## Proteome of human induced pluripotent stem cells during differentiation into keratinocytes: day 0, day 17 and passage 0 (1 to 212 of 2548)

Human induced pluripotent stem cells were differentiated into epidermal keratinocytes under a protocol designed for clinical-grade production. Whole-cell proteomes were sampled at the start of differentiation (day 0), at an intermediate stage (day 17), and in keratinocytes at passage 0, the first culture after differentiation. Basal keratinocytes of the epidermis typically express keratins 5 and 14/17 and the hemidesmosome integrin beta-4, whereas undifferentiated stem cells express pluripotency-associated proteins.

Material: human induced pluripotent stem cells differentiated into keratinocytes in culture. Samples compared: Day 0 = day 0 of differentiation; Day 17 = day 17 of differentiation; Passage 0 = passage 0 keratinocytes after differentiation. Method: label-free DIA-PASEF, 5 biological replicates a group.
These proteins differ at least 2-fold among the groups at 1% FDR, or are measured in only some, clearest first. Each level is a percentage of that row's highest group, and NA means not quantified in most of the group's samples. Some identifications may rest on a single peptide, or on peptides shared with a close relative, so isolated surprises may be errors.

| gene | protein | Day 0 | Day 17 | Passage 0 |
| --- | --- | --- | --- | --- |
| KRT7 | Keratin, type II cytoskeletal 7 | <1 | 100 | 42 |
| ITGB4 | Integrin beta-4 | 2 | 19 | 100 |
| TGM2 | Protein-glutamine gamma-glutamyltransferase 2 | <1 | 100 | 24 |
| DNMT3B | DNA (cytosine-5)-methyltransferase 3B | 100 | 3 | 2 |
| LCP1 | Plastin-2 | 2 | 48 | 100 |
| EGFR | Epidermal growth factor receptor | 3 | 52 | 100 |
| SFN | 14-3-3 protein sigma | <1 | 95 | 100 |
| PKP3 | Plakophilin-3 | 4 | 57 | 100 |
| AHNAK | Neuroblast differentiation-associated protein AHNAK | 4 | 84 | 100 |
| ANXA1 | Annexin A1 | 1 | 100 | 57 |
| OAS3 | 2'-5'-oligoadenylate synthase 3 | 1 | 13 | 100 |
| L1TD1 | LINE-1 type transposase domain-containing protein 1 | 100 | 6 | 4 |
| ETHE1 | Persulfide dioxygenase ETHE1, mitochondrial | 4 | 100 | 46 |
| COL5A2 | Collagen alpha-2(V) chain | 3 | 44 | 100 |
| TMBIM1 | Protein lifeguard 3 | 4 | 100 | 94 |
| CAV1 | Caveolin-1 | 3 | 39 | 100 |
| KRT18 | Keratin, type I cytoskeletal 18 | 5 | 100 | 8 |
| KRT17 | Keratin, type I cytoskeletal 17 | 2 | 18 | 100 |
| KRT5 | Keratin, type II cytoskeletal 5 | 2 | 17 | 100 |
| S100A10 | Protein S100-A10 | 3 | 88 | 100 |
| GSN | Gelsolin | 6 | 100 | 78 |
| DTX3L | E3 ubiquitin-protein ligase DTX3L | 3 | 40 | 100 |
| PPL | Periplakin | 4 | 100 | 37 |
| RAB32 | Ras-related protein Rab-32 | 5 | 59 | 100 |
| MYOF | Myoferlin | 3 | 100 | 74 |
| RIGI | Antiviral innate immune response receptor RIG-I | 6 | 34 | 100 |
| PLP2 | Proteolipid protein 2 | 2 | 25 | 100 |
| CSRP1 | Cysteine and glycine-rich protein 1 | 4 | 100 | 99 |
| P4HA2 | Prolyl 4-hydroxylase subunit alpha-2 | 6 | 31 | 100 |
| GSDME | Gasdermin-E | 4 | 27 | 100 |
| EPPK1 | Epiplakin | 6 | 52 | 100 |
| SVIL | Supervillin | 8 | 100 | 82 |
| PTBP2 | Polypyrimidine tract-binding protein 2 | 100 | 5 | 6 |
| KRT19 | Keratin, type I cytoskeletal 19 | 5 | 100 | 67 |
| TMT1A | Thiol S-methyltransferase TMT1A | 5 | 100 | 25 |
| ANXA4 | Annexin A4 | 7 | 100 | 89 |
| SLFN5 | Schlafen family member 5 | 8 | 79 | 100 |
| FAM83B | Protein FAM83B | 7 | 100 | 80 |
| PPP1R13L | RelA-associated inhibitor | 8 | 53 | 100 |
| KRT8 | Keratin, type II cytoskeletal 8 | 5 | 100 | 24 |
| AASS | Alpha-aminoadipic semialdehyde synthase, mitochondrial | 100 | 10 | 5 |
| IFI35 | Interferon-induced 35 kDa protein | 4 | 32 | 100 |
| CAPN2 | Calpain-2 catalytic subunit | 8 | 100 | 97 |
| ACSL1 | Long-chain-fatty-acid--CoA ligase 1 | 10 | 100 | 64 |
| PDLIM4 | PDZ and LIM domain protein 4 | 8 | 31 | 100 |
| IFIT5 | Interferon-induced protein with tetratricopeptide repeats 5 | 8 | 30 | 100 |
| IRF6 | Interferon regulatory factor 6 | 7 | 100 | 92 |
| SERPINB9 | Serpin B9 | 100 | 59 | 5 |
| MT1X | Metallothionein-1X | 2 | 98 | 100 |
| ARSA | Arylsulfatase A | 9 | 100 | 76 |
| PALLD | Palladin | 6 | 34 | 100 |
| CROT | Peroxisomal carnitine O-octanoyltransferase | 6 | 46 | 100 |
| SDSL | Serine dehydratase-like | 9 | 75 | 100 |
| CKB | Creatine kinase B-type | 100 | 10 | 8 |
| HELLS | Lymphoid-specific helicase | 100 | 7 | 10 |
| SNCG | Gamma-synuclein | 5 | 43 | 100 |
| LGALS3 | Galectin-3 | 6 | 100 | 73 |
| IQGAP2 | Ras GTPase-activating-like protein IQGAP2 | 19 | 100 | 8 |
| MYH14 | Myosin-14 | 6 | 100 | 17 |
| HSPB1 | Heat shock protein beta-1 | 8 | 76 | 100 |
| COL1A2 | Collagen alpha-2(I) chain | 6 | 100 | 61 |
| PDYN | Proenkephalin-B | 9 | 72 | 100 |
| ACSF2 | Medium-chain acyl-CoA ligase ACSF2, mitochondrial | 7 | 100 | 52 |
| PTGFRN | Prostaglandin F2 receptor negative regulator | 9 | 62 | 100 |
| STON2 | Stonin-2 | 9 | 35 | 100 |
| DSP | Desmoplakin | 10 | 89 | 100 |
| GPC4 | Glypican-4 | 100 | 3 | 3 |
| LMNA | Prelamin-A/C | 7 | 89 | 100 |
| ISG15 | Ubiquitin-like protein ISG15 | 3 | 13 | 100 |
| EPS8L2 | Epidermal growth factor receptor kinase substrate 8-like protein 2 | 7 | 100 | 74 |
| PLEC | Plectin | 10 | 75 | 100 |
| ITGA6 | Integrin alpha-6 | 10 | 16 | 100 |
| PARP14 | Protein mono-ADP-ribosyltransferase PARP14 | 12 | 48 | 100 |
| EPB41L1 | Band 4.1-like protein 1 | 9 | 100 | 15 |
| MDN1 | Midasin | 100 | 12 | 14 |
| PLCD1 | 1-phosphatidylinositol 4,5-bisphosphate phosphodiesterase delta-1 | 14 | 100 | 52 |
| CTSB | Cathepsin B | 7 | 100 | 21 |
| ANXA2 | Annexin A2 | 7 | 100 | 61 |
| NDRG1 | Protein NDRG1 | 10 | 100 | 96 |
| FAM114A1 | Protein NOXP20 | 8 | 100 | 68 |
| ABHD14B | Putative protein-lysine deacylase ABHD14B | 9 | 46 | 100 |
| S100A16 | Protein S100-A16 | 6 | 49 | 100 |
| LRRN1 | Leucine-rich repeat neuronal protein 1 | 100 | 11 | 6 |
| GJA1 | Gap junction alpha-1 protein | 100 | 9 | 53 |
| CAVIN1 | Caveolae-associated protein 1 | 10 | 51 | 100 |
| CLU | Clusterin | 100 | 48 | 11 |
| CYP2S1 | Cytochrome P450 2S1 | 100 | 61 | 9 |
| WDHD1 | WD repeat and HMG-box DNA-binding protein 1 | 100 | 11 | 22 |
| ZC3HAV1L | Zinc finger CCCH-type antiviral protein 1-like | 11 | 76 | 100 |
| COL4A1 | Collagen alpha-1(IV) chain | 8 | 100 | 41 |
| RHPN2 | Rhophilin-2 | 29 | 100 | 9 |
| BAIAP2 | BAR/IMD domain-containing adapter protein 2 | 13 | 100 | 68 |
| GSTM3 | Glutathione S-transferase Mu 3 | 8 | 33 | 100 |
| SUN2 | SUN domain-containing protein 2 | 11 | 91 | 100 |
| OPTN | Optineurin | 13 | 75 | 100 |
| TES | Testin | 9 | 100 | 100 |
| CAPG | Macrophage-capping protein | 10 | 100 | 83 |
| CYB5R1 | NADH-cytochrome b5 reductase 1 | 14 | 100 | 60 |
| COL4A2 | Collagen alpha-2(IV) chain | 9 | 100 | 39 |
| ITGAV | Integrin alpha-V | 12 | 100 | 98 |
| ITGA3 | Integrin alpha-3 | 11 | 40 | 100 |
| PRXL2A | Peroxiredoxin-like 2A | 15 | 65 | 100 |
| FN1 | Fibronectin | 6 | 100 | 87 |
| SLC2A3 | Solute carrier family 2, facilitated glucose transporter member 3 | 18 | 100 | 11 |
| ARL6IP5 | PRA1 family protein 3 | 11 | 100 | 49 |
| KIF2C | Kinesin-like protein KIF2C | 100 | 11 | 18 |
| FANCD2 | Fanconi anemia group D2 protein | 100 | 13 | 26 |
| TAPBP | Tapasin | 11 | 64 | 100 |
| NAGK | N-acetyl-D-glucosamine kinase | 15 | 82 | 100 |
| EPB41L2 | Band 4.1-like protein 2 | 100 | 15 | 23 |
| SARG | Specifically androgen-regulated gene protein | 5 | 87 | 100 |
| DDX60 | Probable ATP-dependent RNA helicase DDX60 | 8 | 37 | 100 |
| POGLUT3 | Protein O-glucosyltransferase 3 | 15 | 100 | 64 |
| IDH2 | Isocitrate dehydrogenase [NADP], mitochondrial | 16 | 100 | 66 |
| CAST | Calpastatin | 8 | 100 | 37 |
| KRT4 | Keratin, type II cytoskeletal 4 | 8 | 100 | 9 |
| TANC1 | Protein TANC1 | 13 | 41 | 100 |
| STOM | Stomatin | 9 | 100 | 55 |
| DGKA | Diacylglycerol kinase alpha | 12 | 76 | 100 |
| KIF11 | Kinesin-like protein KIF11 | 100 | 11 | 27 |
| KPNA2 | Importin subunit alpha-1 | 100 | 9 | 15 |
| DPYSL3 | Dihydropyrimidinase-related protein 3 | 100 | 45 | 10 |
| PIEZO1 | Piezo-type mechanosensitive ion channel component 1 | 12 | 88 | 100 |
| PSIP1 | PC4 and SFRS1-interacting protein | 100 | 16 | 18 |
| FERMT1 | Fermitin family homolog 1 | 13 | 64 | 100 |
| NES | Nestin | 100 | 23 | 8 |
| SLC1A3 | Excitatory amino acid transporter 1 | 13 | 100 | 100 |
| SRR | Serine racemase | 14 | 70 | 100 |
| DLGAP5 | Disks large-associated protein 5 | 100 | 9 | 20 |
| BEND3 | BEN domain-containing protein 3 | 100 | 17 | 18 |
| COMT | Catechol O-methyltransferase | 13 | 100 | 62 |
| NLGN4X | Neuroligin-4, X-linked | 100 | 14 | 18 |
| SLC35F6 | Solute carrier family 35 member F6 | 13 | 100 | 64 |
| LIMA1 | LIM domain and actin-binding protein 1 | 15 | 100 | 85 |
| KRT6B | Keratin, type II cytoskeletal 6B | 8 | 12 | 100 |
| RIF1 | Telomere-associated protein RIF1 | 100 | 16 | 26 |
| MANBA | Beta-mannosidase | 13 | 100 | 39 |
| CDS1 | Phosphatidate cytidylyltransferase 1 | 13 | 100 | 44 |
| PDLIM7 | PDZ and LIM domain protein 7 | 13 | 40 | 100 |
| MDK | Midkine | 93 | 100 | 11 |
| DOCK9 | Dedicator of cytokinesis protein 9 | 13 | 100 | 72 |
| EHD2 | EH domain-containing protein 2 | 14 | 51 | 100 |
| CCNB1 | G2/mitotic-specific cyclin-B1 | 100 | 13 | 33 |
| CPT1A | Carnitine O-palmitoyltransferase 1, liver isoform | 12 | 100 | 20 |
| TACC3 | Transforming acidic coiled-coil-containing protein 3 | 100 | 9 | 29 |
| CDC42BPG | Serine/threonine-protein kinase MRCK gamma | 17 | 100 | 54 |
| CBS | Cystathionine beta-synthase | 100 | 17 | 13 |
| CTBS | Di-N-acetylchitobiase | 9 | 100 | 44 |
| SMPD1 | Sphingomyelin phosphodiesterase | 8 | 100 | 42 |
| KRT14 | Keratin, type I cytoskeletal 14 | 12 | 8 | 100 |
| PLBD1 | Phospholipase B-like 1 | 60 | 100 | 14 |
| NAV2 | Neuron navigator 2 | 14 | 35 | 100 |
| DSC3 | Desmocollin-3 | 10 | 41 | 100 |
| SLC27A6 | Long-chain fatty acid transport protein 6 | 13 | 100 | 64 |
| ANXA3 | Annexin A3 | 12 | 100 | 45 |
| ACTN4 | Alpha-actinin-4 | 19 | 76 | 100 |
| TRPM4 | Transient receptor potential cation channel subfamily M member 4 | 12 | 100 | 70 |
| PALS2 | Protein PALS2 | 100 | 15 | 17 |
| FKBP9 | Peptidyl-prolyl cis-trans isomerase FKBP9 | 11 | 83 | 100 |
| CD9 | CD9 antigen | 6 | 100 | 76 |
| PUS7 | Pseudouridylate synthase 7 homolog | 100 | 18 | 36 |
| CYRIA | CYFIP-related Rac1 interactor A | 15 | 100 | 60 |
| CGNL1 | Cingulin-like protein 1 | 100 | 15 | 21 |
| CSRP2 | Cysteine and glycine-rich protein 2 | 14 | 15 | 100 |
| HSPG2 | Basement membrane-specific heparan sulfate proteoglycan core protein | 16 | 100 | 42 |
| TGFB1I1 | Transforming growth factor beta-1-induced transcript 1 protein | 9 | 40 | 100 |
| LAMB1 | Laminin subunit beta-1 | 19 | 81 | 100 |
| CTSH | Pro-cathepsin H | 29 | 100 | 10 |
| APOBEC3F | DNA dC->dU-editing enzyme APOBEC-3F | 14 | 100 | 23 |
| HMGA1 | High mobility group protein HMG-I/HMG-Y | 100 | 28 | 11 |
| RNH1 | Ribonuclease inhibitor | 18 | 100 | 85 |
| PHC1 | Polyhomeotic-like protein 1 | 100 | 14 | 18 |
| MFGE8 | Lactadherin | 100 | 44 | 15 |
| FUT4 | Alpha-(1,3)-fucosyltransferase 4 | 12 | 100 | 28 |
| RHOC | Rho-related GTP-binding protein RhoC | 10 | 100 | 46 |
| STIM1 | Stromal interaction molecule 1 | 16 | 60 | 100 |
| MCM3 | DNA replication licensing factor MCM3 | 100 | 19 | 34 |
| NCEH1 | Neutral cholesterol ester hydrolase 1 | 18 | 100 | 43 |
| HID1 | Protein HID1 | 22 | 100 | 18 |
| SNCA | Alpha-synuclein | 11 | 45 | 100 |
| FAM83H | Protein FAM83H | 14 | 73 | 100 |
| FLNB | Filamin-B | 19 | 100 | 85 |
| GSTK1 | Glutathione S-transferase kappa 1 | 16 | 95 | 100 |
| ACSS2 | Acetyl-coenzyme A synthetase, cytoplasmic | 20 | 100 | 83 |
| NCAPD2 | Condensin complex subunit 1 | 100 | 20 | 43 |
| HK2 | Hexokinase-2 | 100 | 25 | 19 |
| ATP2B4 | Plasma membrane calcium-transporting ATPase 4 | 17 | 100 | 80 |
| MKI67 | Proliferation marker protein Ki-67 | 100 | 16 | 32 |
| KIF15 | Kinesin-like protein KIF15 | 100 | 12 | 16 |
| ERAP1 | Endoplasmic reticulum aminopeptidase 1 | 19 | 62 | 100 |
| DDX21 | Nucleolar RNA helicase 2 | 100 | 19 | 29 |
| BLM | RecQ-like DNA helicase BLM | 100 | 9 | 25 |
| FSD1 | Fibronectin type III and SPRY domain-containing protein 1 | 100 | 13 | 23 |
| RTN2 | Reticulon-2 | 18 | 81 | 100 |
| S100A11 | Protein S100-A11 | 8 | 97 | 100 |
| JADE1 | Protein Jade-1 | 100 | 15 | 12 |
| NEDD4 | E3 ubiquitin-protein ligase NEDD4 | 17 | 100 | 92 |
| BAG3 | BAG family molecular chaperone regulator 3 | 13 | 80 | 100 |
| CNN1 | Calponin-1 | 12 | 61 | 100 |
| FLRT3 | Leucine-rich repeat transmembrane protein FLRT3 | 12 | 45 | 100 |
| CPE | Carboxypeptidase E | 12 | 65 | 100 |
| ACAA1 | 3-ketoacyl-CoA thiolase, peroxisomal | 20 | 76 | 100 |
| GALE | UDP-glucose 4-epimerase | 17 | 100 | 54 |
| RAB38 | Ras-related protein Rab-38 | 15 | 35 | 100 |
| SEPTIN8 | Septin-8 | 20 | 100 | 64 |
| MROH1 | Maestro heat-like repeat-containing protein family member 1 | 17 | 100 | 91 |
| EML2 | Echinoderm microtubule-associated protein-like 2 | 14 | 100 | 69 |
| ITGA2 | Integrin alpha-2 | 18 | 49 | 100 |
| ASAH1 | Acid ceramidase | 17 | 100 | 52 |
| TWF1 | Twinfilin-1 | 18 | 94 | 100 |
| PKP2 | Plakophilin-2 | 18 | 100 | 33 |
| ISYNA1 | Inositol-3-phosphate synthase 1 | 30 | 100 | 18 |

The pluripotency-associated proteins DNMT3B and L1TD1 peak at day 0, together with DNA replication and mitosis proteins such as RRM2, PRIM1 and KIF23. The simple-epithelial keratins KRT7 and KRT18 peak at day 17. The basal keratinocyte markers KRT5, KRT17, ITGB4 and EGFR reach their highest levels at passage 0, as do the interferon-response proteins OAS3 and RIG-I.